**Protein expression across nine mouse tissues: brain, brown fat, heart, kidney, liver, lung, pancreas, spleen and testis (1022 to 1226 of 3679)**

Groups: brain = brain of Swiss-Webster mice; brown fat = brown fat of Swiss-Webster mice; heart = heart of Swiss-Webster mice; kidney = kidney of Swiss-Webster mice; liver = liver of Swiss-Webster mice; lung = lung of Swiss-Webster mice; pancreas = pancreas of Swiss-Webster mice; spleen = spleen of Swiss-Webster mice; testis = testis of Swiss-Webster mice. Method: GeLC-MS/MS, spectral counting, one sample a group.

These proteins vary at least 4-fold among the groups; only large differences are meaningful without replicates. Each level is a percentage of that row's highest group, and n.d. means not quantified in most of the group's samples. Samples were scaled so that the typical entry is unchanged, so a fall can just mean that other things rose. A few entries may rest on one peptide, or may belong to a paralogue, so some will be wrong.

gene	name	brain	brown fat	heart	kidney	liver	lung	pancreas	spleen	testis
Ppp3ca	Protein phosphatase 3 catalytic subunit alpha	100	n.d.	6	3	3	10	2	6	n.d.
Bcam	Basal cell adhesion molecule	5	36	79	37	5	100	2	5	3
Slco1a1	Solute carrier organic anion transporter family member 1A1	n.d.	n.d.	n.d.	3	100	n.d.	n.d.	n.d.	n.d.
Hmgcl	Hydroxymethylglutaryl-CoA lyase, mitochondrial	26	39	42	39	100	11	16	16	17
Cyp2c70	Cytochrome P450 2C70	n.d.	5	n.d.	n.d.	100	n.d.	n.d.	n.d.	n.d.
Sirt5	NAD-dependent protein deacylase sirtuin-5, mitochondrial	15	8	100	11	10	1	2	n.d.	n.d.
Rap1gds1	Rap1 GTPase-GDP dissociation stimulator 1	100	13	4	6	5	17	5	20	12
Ppp3cb	Serine/threonine-protein phosphatase 2B catalytic subunit beta isoform	100	16	8	5	2	16	9	21	9
Gpm6a	Neuronal membrane glycoprotein M6-a	100	8	n.d.	23	n.d.	3	n.d.	n.d.	n.d.
Ppfia3	Liprin-alpha-3	100	n.d.	n.d.	n.d.	n.d.	n.d.	5	1	n.d.
Actr1a	Alpha-centractin	100	26	27	32	15	40	52	45	67
Camkv	CaM kinase-like vesicle-associated protein	100	n.d.	n.d.	n.d.	3	n.d.	n.d.	n.d.	1
Smchd1	Structural maintenance of chromosomes flexible hinge domain-containing protein 1	n.d.	n.d.	n.d.	23	n.d.	7	10	100	13
Rpl13a	Large ribosomal subunit protein uL13	16	26	34	24	50	29	100	24	15
Eif2s3x	Eukaryotic translation initiation factor 2 subunit 3, X-linked	23	21	25	24	21	25	100	59	29
Agps	Alkyldihydroxyacetonephosphate synthase, peroxisomal	10	5	27	100	5	20	2	22	44
Pdhx	Pyruvate dehydrogenase protein X component, mitochondrial	41	100	91	35	5	13	7	13	25
Ndufb11	NADH dehydrogenase [ubiquinone] 1 beta subcomplex subunit 11, mitochondrial	20	100	99	62	36	16	17	n.d.	16
Bcl2l13	Bcl-2-like protein 13	26	100	51	23	17	10	10	26	7
Slc25a35	Solute carrier family 25 member 35	n.d.	100	17	20	n.d.	10	48	1	6
Hip1	Huntingtin-interacting protein 1	13	3	42	2	2	100	n.d.	1	6
Serpinb6a	Serpin B6	18	55	70	33	19	100	67	50	45
Ephx1	Epoxide hydrolase 1	5	n.d.	8	30	100	63	14	45	47
Hebp1	Heme-binding protein 1	48	53	28	67	100	55	17	68	21
Hal	Histidine ammonia-lyase	n.d.	n.d.	n.d.	n.d.	100	n.d.	2	n.d.	n.d.
Gclc	Glutamate--cysteine ligase catalytic subunit	30	16	6	76	100	51	12	40	34
Cyp2e1	Cytochrome P450 2E1	n.d.	3	n.d.	17	100	n.d.	n.d.	n.d.	n.d.
Shmt1	Serine hydroxymethyltransferase, cytosolic	2	42	4	58	100	n.d.	22	32	44
Prkdc	DNA-dependent protein kinase catalytic subunit	7	5	4	32	40	17	7	92	100
Nup205	nucleoporin 205	17	34	21	49	3	26	22	54	100
Hdac6	Protein deacetylase HDAC6	33	8	19	49	14	9	26	11	100
Sf3b3	Splicing factor 3B subunit 3	20	34	21	40	26	23	17	80	100
Rasal1	RasGAP-activating-like protein 1	100	n.d.	n.d.	n.d.	n.d.	n.d.	n.d.	1	n.d.
Odz4	Teneurin-4	100	29	n.d.	8	n.d.	n.d.	n.d.	1	1
Dync1li1	Cytoplasmic dynein 1 light intermediate chain 1	100	24	55	41	14	50	41	40	30
Cacna2d1	Voltage-dependent calcium channel subunit alpha-2/delta-1	35	21	100	8	n.d.	32	n.d.	1	n.d.
Macrod1	ADP-ribose glycohydrolase MACROD1	8	64	100	17	14	6	17	n.d.	1
Tsfm	Elongation factor Ts, mitochondrial	42	66	100	38	24	19	12	21	12
Jup	Junction plakoglobin	18	43	100	29	92	95	80	5	4
Dock8	Dedicator of cytokinesis protein 8	n.d.	n.d.	n.d.	n.d.	n.d.	16	2	100	n.d.
Swap70	Switch-associated protein 70	2	8	6	17	2	51	7	100	6
Abcg2	Broad substrate specificity ATP-binding cassette transporter ABCG2	3	n.d.	n.d.	100	5	n.d.	n.d.	9	n.d.
Atp11a	Phospholipid-transporting ATPase IH	n.d.	3	6	100	16	21	7	3	4
Pls1	Plastin-1	5	n.d.	n.d.	100	12	13	34	8	3
Plxnb2	Plexin-B2	69	8	73	100	40	81	24	47	34
Mcam	Cell surface glycoprotein MUC18	17	53	64	14	5	100	22	8	18
Matr3	Matrin-3	25	24	4	11	7	27	100	42	58
Gphn	Gephyrin	100	46	13	28	60	13	24	12	9
Sept5	Septin-5	100	n.d.	n.d.	n.d.	n.d.	3	2	n.d.	5
Srgap3	SLIT-ROBO Rho GTPase-activating protein 3	100	n.d.	2	n.d.	n.d.	1	n.d.	n.d.	2
Ap2s1	AP-2 complex subunit sigma	100	22	19	23	23	18	12	5	18
Ndufa8	NADH dehydrogenase [ubiquinone] 1 alpha subcomplex subunit 8	14	100	97	56	56	18	34	30	29
Pcyox1	Prenylcysteine oxidase 1	37	100	24	11	42	43	47	30	35
Brp44l	Brain protein 44-like protein	17	100	58	42	48	13	2	n.d.	15
2310001A20Rik	Adipocyte plasma membrane-associated protein	17	100	30	45	16	19	49	27	21
Sept9	Septin-9	49	100	15	25	37	55	7	56	36
Mtch2	Mitochondrial carrier homolog 2	19	100	97	30	33	33	39	20	54
Acad10	Acyl-CoA dehydrogenase family member 10	n.d.	100	19	50	23	6	n.d.	n.d.	n.d.
Lars2	Probable leucine--tRNA ligase, mitochondrial	12	100	74	26	9	4	5	5	9
Rab5c	Ras-related protein Rab-5C	75	60	54	100	57	76	25	33	30
Sult1c2	Sulfotransferase 1C2	n.d.	n.d.	n.d.	100	5	n.d.	7	n.d.	n.d.
Rsu1	Ras suppressor protein 1	24	22	56	22	23	100	15	45	15
Eppk1	Epiplakin	7	16	7	9	11	100	7	8	6
Abca3	Phospholipid-transporting ATPase ABCA3	n.d.	n.d.	7	66	11	100	n.d.	4	3
Gpc1	Glypican-1	2	n.d.	100	n.d.	n.d.	n.d.	n.d.	n.d.	n.d.
Ptpn11	Tyrosine-protein phosphatase non-receptor type 11	56	68	100	20	27	57	15	45	23
Bat3	Large proline-rich protein BAT3	86	68	83	19	36	63	62	75	100
Atxn2l	Ataxin-2-like protein	36	8	22	2	9	39	54	37	100
Smg1	Serine/threonine-protein kinase SMG1	41	33	9	16	23	44	15	68	100
Cotl1	Coactosin-like protein	82	22	15	74	41	56	37	100	52
Itga6	Integrin alpha-6	7	66	64	100	11	97	90	25	9
Mlec	Malectin	17	22	13	40	27	23	100	21	37
Rpl18	Large ribosomal subunit protein eL18	10	25	31	13	31	29	100	35	21
Pabpc1	Polyadenylate-binding protein 1	38	69	24	54	78	64	93	100	95
Syk	Tyrosine-protein kinase SYK	n.d.	n.d.	11	n.d.	n.d.	5	n.d.	100	n.d.
Fmnl1	Formin-like protein 1	33	8	13	11	n.d.	23	n.d.	100	n.d.
Ndufa4	Cytochrome c oxidase subunit NDUFA4	59	100	80	35	49	20	28	10	15
Coq7	NADPH-dependent 3-demethoxyubiquinone 3-hydroxylase, mitochondrial	10	100	73	26	34	6	3	7	11
Fam49b	Protein FAM49B	100	22	38	11	5	57	18	93	68
Plxna2	Plexin-A2	100	n.d.	2	n.d.	n.d.	6	5	n.d.	n.d.
Alcam	CD166 antigen	100	3	n.d.	19	49	86	86	6	11
Rock1	Rho-associated protein kinase 1	23	62	87	74	24	100	53	71	39
Anp32a	Acidic leucine-rich nuclear phosphoprotein 32 family member A	60	45	76	58	51	100	56	71	23
Cyp4b1	Cytochrome P450 4B1	n.d.	6	9	100	n.d.	74	n.d.	n.d.	n.d.
Nup155	Nuclear pore complex protein Nup155	23	31	43	8	24	48	36	100	39
Shmt2	Serine hydroxymethyltransferase, mitochondrial	18	31	54	76	84	9	89	100	19
Ccdc104	Coiled-coil domain-containing protein 104	7	n.d.	n.d.	n.d.	n.d.	3	n.d.	n.d.	100
Ubr2	E3 ubiquitin-protein ligase UBR2	16	8	34	24	7	26	82	45	100
Gsta4	Glutathione S-transferase A4	56	62	43	37	55	48	5	11	100
Padi2	Protein-arginine deiminase type-2	34	17	n.d.	3	n.d.	n.d.	100	7	n.d.
Gemin5	Gem-associated protein 5	12	8	n.d.	3	4	5	100	52	63
Uqcrq	Cytochrome b-c1 complex subunit 8	9	63	100	23	15	3	10	1	5
Ivd	Isovaleryl-CoA dehydrogenase, mitochondrial	53	91	100	92	70	50	54	21	35
Fahd1	Oxaloacetate tautomerase FAHD1, mitochondrial	34	60	100	72	85	14	3	10	8
Gys2	Glycogen [starch] synthase, liver	n.d.	54	2	n.d.	100	2	n.d.	1	n.d.
Cd93	Complement component C1q receptor	n.d.	37	75	2	n.d.	100	15	9	n.d.
Gimap4	GTPase IMAP family member 4	n.d.	31	55	44	19	100	21	60	3
Atp6v1h	V-type proton ATPase subunit H	100	14	5	87	11	27	15	24	38
Arpc1a	Actin-related protein 2/3 complex subunit 1A	100	n.d.	20	21	13	28	n.d.	14	11
Atg2b	Autophagy-related protein 2 homolog B	100	n.d.	5	3	19	6	3	16	52
4932438A13Rik	Uncharacterized protein KIAA1109	100	n.d.	5	n.d.	n.d.	3	n.d.	1	65
Ybx1	Y-box-binding protein 1	11	63	48	82	59	44	83	100	70
Mavs	Mitochondrial antiviral-signaling protein	n.d.	100	75	30	60	11	13	33	19
Agpat2	1-acyl-sn-glycerol-3-phosphate acyltransferase beta	n.d.	100	7	8	35	3	n.d.	1	n.d.
Apoa4	Apolipoprotein A-IV	4	100	82	58	50	66	34	33	41
Vcpip1	Deubiquitinating protein VCPIP1	81	3	5	12	15	33	26	52	100
Sf3b1	Splicing factor 3B subunit 1	22	29	11	21	19	25	49	96	100
Bat2	Large proline-rich protein BAT2	36	3	16	2	2	25	54	16	100
Lpp	Lipoma-preferred partner homolog	4	35	42	27	15	100	8	29	5
Itgb2	Integrin beta-2	n.d.	3	n.d.	n.d.	4	33	n.d.	100	n.d.
Acy3	N-acyl-aromatic-L-amino acid amidohydrolase (carboxylate-forming)	5	14	42	100	62	2	3	1	2
Bpnt1	3'(2'),5'-bisphosphate nucleotidase 1	42	26	25	100	45	29	60	9	29
Nipsnap1	Protein NipSnap homolog 1	93	12	2	75	100	13	n.d.	16	14
C4b	Complement C4-B	n.d.	90	49	23	100	72	37	67	16
Gstt1	Glutathione S-transferase theta-1	13	14	19	52	100	68	18	6	5
Hpca	Neuron-specific calcium-binding protein hippocalcin	100	9	9	17	15	27	16	15	13
Gap43	Neuromodulin	100	6	n.d.	n.d.	n.d.	11	n.d.	n.d.	n.d.
Ppp3r1	Calcineurin subunit B type 1	100	14	9	5	11	26	21	9	5
Gm7263	similar to Rps15a protein	18	23	19	30	57	27	100	31	19
Gm4892	similar to QM protein	11	26	16	18	38	14	100	36	11
Parp1	Poly [ADP-ribose] polymerase 1	2	3	14	5	6	n.d.	100	55	29
Eif3e	Eukaryotic translation initiation factor 3 subunit E	20	17	26	42	44	40	100	84	47
Sel1l	Protein sel-1 homolog 1	27	20	7	27	59	42	100	19	82
Uba5	Ubiquitin-like modifier-activating enzyme 5	16	9	9	5	15	6	100	15	13
Dock7	Dedicator of cytokinesis protein 7	27	12	21	3	8	93	92	25	100
Pgp	Glycerol-3-phosphate phosphatase	56	26	42	20	23	30	21	32	100
Aldh1a2	Retinal dehydrogenase 2	n.d.	n.d.	n.d.	n.d.	n.d.	2	3	n.d.	100
Dnahc10	similar to hCG1811879	2	3	2	5	2	n.d.	n.d.	1	100
Eps15	Epidermal growth factor receptor substrate 15	55	35	51	23	51	99	39	97	100
Kng1	Kininogen-1	4	81	100	23	40	50	11	13	26
Gnai2	Guanine nucleotide-binding protein G(i) subunit alpha-2	70	35	70	51	17	100	43	85	33
Usp14	Ubiquitin carboxyl-terminal hydrolase 14	39	100	49	19	36	37	32	71	75
Mybpc2	Myosin-binding protein C, fast-type	2	100	2	n.d.	n.d.	3	n.d.	n.d.	n.d.
Pdk2	[Pyruvate dehydrogenase (acetyl-transferring)] kinase isozyme 2, mitochondrial	18	100	80	30	n.d.	3	5	n.d.	2
Iigp1	Interferon-inducible GTPase 1	n.d.	12	33	5	100	34	3	52	n.d.
Stard10	START domain-containing protein 10	9	n.d.	9	24	100	16	27	15	3
Akr1c14	Aldo-keto reductase family 1, member C14, isoform CRA_b	n.d.	n.d.	2	54	100	55	n.d.	n.d.	2
Nudc	Nuclear migration protein nudC	33	18	26	37	38	28	45	52	100
Tomm34	Mitochondrial import receptor subunit TOM34	24	n.d.	17	14	2	15	8	47	100
LOC100045958	Transcriptional activator protein Pur-alpha	100	24	24	24	29	47	35	25	21
Tecpr1	Tectonin beta-propeller repeat-containing protein 1	100	71	9	7	2	58	13	12	25
Abr	Active breakpoint cluster region-related protein	100	3	2	5	n.d.	11	n.d.	12	n.d.
Tprgl	Tumor protein p63-regulated gene 1-like protein	100	6	19	7	2	24	n.d.	12	11
Atp6v1d	V-type proton ATPase subunit D	100	3	9	70	6	19	8	16	15
Prex1	Phosphatidylinositol 3,4,5-trisphosphate-dependent Rac exchanger 1 protein	100	n.d.	n.d.	n.d.	n.d.	5	3	52	5
Slc12a7	Solute carrier family 12 member 7	n.d.	30	100	60	23	18	n.d.	6	2
Clasp1	CLIP-associating protein 1	84	6	100	3	n.d.	39	11	21	7
Inppl1	Phosphatidylinositol 3,4,5-trisphosphate 5-phosphatase 2	11	51	100	3	4	20	38	19	23
Rangap1	Ran GTPase-activating protein 1	37	18	n.d.	15	27	16	19	100	18
Hmha1	124 kDa protein	n.d.	n.d.	2	n.d.	4	15	n.d.	100	n.d.
Eif2s2	Eukaryotic translation initiation factor 2 subunit 2	17	9	2	22	23	18	100	52	36
Preb	Guanine nucleotide-exchange factor SEC12	n.d.	6	12	14	31	10	100	16	13
Srp54a	Signal recognition particle 54 kDa protein	6	6	5	12	10	13	100	33	13
5330417C22Rik	UPF0577 protein KIAA1324	n.d.	n.d.	n.d.	n.d.	n.d.	11	100	n.d.	25
Pdxdc1	Pyridoxal-dependent decarboxylase domain-containing protein 1	30	18	21	50	49	48	100	25	94
Gm5805	similar to 40S ribosomal protein S14 isoform 1	11	27	7	15	33	15	100	28	28
Ddx3y	ATP-dependent RNA helicase DDX3Y	15	54	36	38	47	49	100	66	25
Nudt19	Acyl-coenzyme A diphosphatase NUDT19	n.d.	n.d.	2	100	33	n.d.	11	19	12
Hao2	2-Hydroxyacid oxidase 2	n.d.	n.d.	n.d.	100	35	n.d.	3	1	n.d.
Sept6	Septin-6	100	9	14	12	4	23	5	50	7
Basp1	Brain acid soluble protein 1	100	33	7	2	4	7	n.d.	17	42
Cadm1	Cell adhesion molecule 1	100	n.d.	n.d.	n.d.	2	55	n.d.	3	57
Snap47	Synaptosomal-associated protein 47	100	n.d.	n.d.	2	6	2	3	2	2
Prkaca	cAMP-dependent protein kinase catalytic subunit alpha	100	81	70	23	24	35	33	36	63
Cds2	Phosphatidate cytidylyltransferase 2	100	45	43	24	20	58	11	27	13
Ugt2b5	Putative uncharacterized protein	n.d.	n.d.	n.d.	3	100	n.d.	n.d.	n.d.	n.d.
Npl2	Dihydrodipicolinate synthase-like, mitochondrial	n.d.	n.d.	n.d.	66	100	2	n.d.	n.d.	2
Pola1	DNA polymerase alpha catalytic subunit	n.d.	n.d.	2	9	2	10	3	100	7
Myo9b	Unconventional myosin-IXb	n.d.	9	5	2	6	33	16	100	49
Vim	Vimentin	n.d.	100	29	2	n.d.	43	3	59	8
Ryr1	Ryanodine receptor 1	8	100	n.d.	n.d.	n.d.	30	n.d.	n.d.	n.d.
X99384	Paladin	4	100	15	3	6	55	n.d.	5	17
Adhfe1	Hydroxyacid-oxoacid transhydrogenase, mitochondrial	n.d.	100	58	66	24	2	5	2	n.d.
Klhdc7a	Kelch domain-containing protein 7A	n.d.	100	n.d.	3	2	n.d.	n.d.	n.d.	n.d.
Bsg	Basigin	25	100	70	68	53	23	47	52	56
Capn1	Calpain-1 catalytic subunit	17	85	56	52	32	100	5	97	15
Tpm4	Tropomyosin alpha-4 chain	15	33	65	56	24	100	30	55	19
Cdc42bpg	Serine/threonine-protein kinase MRCK gamma	n.d.	n.d.	n.d.	12	n.d.	100	66	n.d.	n.d.
Lrpap1	Alpha-2-macroglobulin receptor-associated protein	27	9	17	100	28	30	6	21	76
Pecr	Peroxisomal trans-2-enoyl-CoA reductase	n.d.	9	10	100	97	2	19	n.d.	n.d.
Papss1	Bifunctional 3'-phosphoadenosine 5'-phosphosulfate synthase 1	29	9	7	100	18	37	44	18	8
Mgam	Maltase-glucoamylase	n.d.	6	5	100	38	3	n.d.	5	2
Gapvd1	GTPase-activating protein and VPS9 domain-containing protein 1	73	18	54	n.d.	12	39	44	61	100
Usp19	Ubiquitin carboxyl-terminal hydrolase 19	27	37	39	12	22	22	47	52	100
Gstm5	Glutathione S-transferase Mu 5	84	37	68	83	24	35	28	34	100
IPI00108454	29 kDa protein	12	25	20	26	22	32	100	28	14
Nucb2	Nucleobindin-2	n.d.	3	2	2	2	17	100	20	9
Rps24	Small ribosomal subunit protein eS24	8	18	5	25	46	20	100	40	12
Tmed11	Transmembrane emp24 domain-containing protein 11	n.d.	n.d.	n.d.	n.d.	n.d.	n.d.	100	2	n.d.
Pabpc4	Poly(A) binding protein, cytoplasmic 4	6	21	27	5	26	3	100	46	n.d.
Gale	UDP-glucose 4-epimerase	4	15	n.d.	4	60	17	100	20	14
Aldh5a1	Succinate-semialdehyde dehydrogenase, mitochondrial	100	74	61	37	54	10	36	n.d.	17
Pdxk	Pyridoxal kinase	100	34	20	71	60	30	31	25	24
Hao1	2-Hydroxyacid oxidase 1	n.d.	n.d.	n.d.	2	100	n.d.	n.d.	n.d.	n.d.
Ddt	D-dopachrome decarboxylase	48	77	44	74	100	20	72	22	85
Dock10	Dedicator of cytokinesis protein 10	2	n.d.	n.d.	n.d.	n.d.	15	3	100	2
Serbp1	SERPINE1 mRNA-binding protein 1	2	37	39	16	18	22	70	100	12
Farp1	FERM, ARHGEF and pleckstrin domain-containing protein 1	52	6	n.d.	4	8	100	25	n.d.	n.d.
Art3	Ecto-ADP-ribosyltransferase 3	n.d.	25	57	n.d.	n.d.	2	n.d.	n.d.	100
Heatr2	HEAT repeat containing 2	n.d.	n.d.	7	7	n.d.	3	n.d.	16	100
Tardbp	TAR DNA-binding protein 43	29	12	17	38	20	53	68	100	68
Pds5a	Sister chromatid cohesion protein PDS5 homolog A	12	28	37	20	18	62	71	100	52
Dgat1	Diacylglycerol O-acyltransferase 1	n.d.	100	n.d.	n.d.	2	n.d.	n.d.	n.d.	3
C2	Complement C2	n.d.	100	70	34	49	65	14	22	23
Mrps36	28S ribosomal protein S36, mitochondrial	29	100	52	34	6	2	11	3	14